== Protein levels in fast- and slow-twitch single muscle fibres from wild-type and C18orf25 knockout mice ==

Individual skeletal muscle fibres were isolated from wild-type mice and from mice lacking C18orf25. Each fibre was classed as fast-twitch or slow-twitch and its proteome was measured on its own. C18orf25 is a relative of the E3 ubiquitin ligase Arkadia (RNF111) but lacks its RING domain, so it may act as an adaptor or scaffold. Whole-body knockout mice have less lean mass, weaker muscle and impaired calcium cycling in the sarcoplasmic reticulum of fast-twitch fibres.

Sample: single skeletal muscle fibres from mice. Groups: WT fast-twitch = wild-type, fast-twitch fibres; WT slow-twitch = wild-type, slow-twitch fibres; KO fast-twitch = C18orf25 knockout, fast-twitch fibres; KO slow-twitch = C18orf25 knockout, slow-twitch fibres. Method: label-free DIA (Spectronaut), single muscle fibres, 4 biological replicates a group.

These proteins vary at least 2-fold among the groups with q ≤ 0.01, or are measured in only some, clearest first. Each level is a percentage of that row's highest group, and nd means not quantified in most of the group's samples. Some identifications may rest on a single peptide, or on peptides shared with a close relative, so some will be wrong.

- Myh6 Myosin-6 [WT fast-twitch = <1, WT slow-twitch = 100, KO fast-twitch = 1, KO slow-twitch = 80]
- Myh7 Myosin-7 [WT fast-twitch = 1, WT slow-twitch = 97, KO fast-twitch = 2, KO slow-twitch = 100]
- Tnni1 Troponin I, slow skeletal muscle [WT fast-twitch = 1, WT slow-twitch = 73, KO fast-twitch = 2, KO slow-twitch = 100]
- Tnnt1 Troponin T, slow skeletal muscle [WT fast-twitch = 2, WT slow-twitch = 74, KO fast-twitch = 4, KO slow-twitch = 100]
- Myl11 Myosin regulatory light chain 11 [WT fast-twitch = 100, WT slow-twitch = 3, KO fast-twitch = 88, KO slow-twitch = 4]
- Tnnt3 Troponin T, fast skeletal muscle [WT fast-twitch = 100, WT slow-twitch = 2, KO fast-twitch = 99, KO slow-twitch = 4]
- Myh2 Myosin-2 [WT fast-twitch = 99, WT slow-twitch = 12, KO fast-twitch = 100, KO slow-twitch = 14]
- Tnni2 Troponin I, fast skeletal muscle [WT fast-twitch = 100, WT slow-twitch = 2, KO fast-twitch = 98, KO slow-twitch = 3]
- Tnnc2 Troponin C, skeletal muscle [WT fast-twitch = 83, WT slow-twitch = 5, KO fast-twitch = 100, KO slow-twitch = 3]
- Myoz1 Myozenin-1 [WT fast-twitch = 100, WT slow-twitch = 9, KO fast-twitch = 94, KO slow-twitch = 13]
- Atp2a2 Sarcoplasmic/endoplasmic reticulum calcium ATPase 2 [WT fast-twitch = 3, WT slow-twitch = 65, KO fast-twitch = 8, KO slow-twitch = 100]
- Myl1 Myosin light chain 1/3, skeletal muscle isoform [WT fast-twitch = 76, WT slow-twitch = 4, KO fast-twitch = 100, KO slow-twitch = 5]
- Tpm1 Tropomyosin alpha-1 chain [WT fast-twitch = 100, WT slow-twitch = 14, KO fast-twitch = 100, KO slow-twitch = 12]
- Myoz3 Myozenin-3 [WT fast-twitch = 100, WT slow-twitch = 6, KO fast-twitch = 76, KO slow-twitch = 6]
- Myl6b Myosin light chain 6B [WT fast-twitch = 14, WT slow-twitch = 97, KO fast-twitch = 27, KO slow-twitch = 100]

The rows that vary are almost all contractile and calcium-handling isoforms that define fibre type. Slow isoforms such as Myh7, Tnni1, Tnnt1, Atp2a2 (SERCA2) and Myl6b peak in slow-twitch fibres, while Tnnt3, Tnni2, Tnnc2, Myh2, Myl1 and the myozenins peak in fast-twitch fibres, and this pattern is much the same in both genotypes. The Myh6 signal follows Myh7 closely and may partly come from peptides the two cardiac-type myosins share.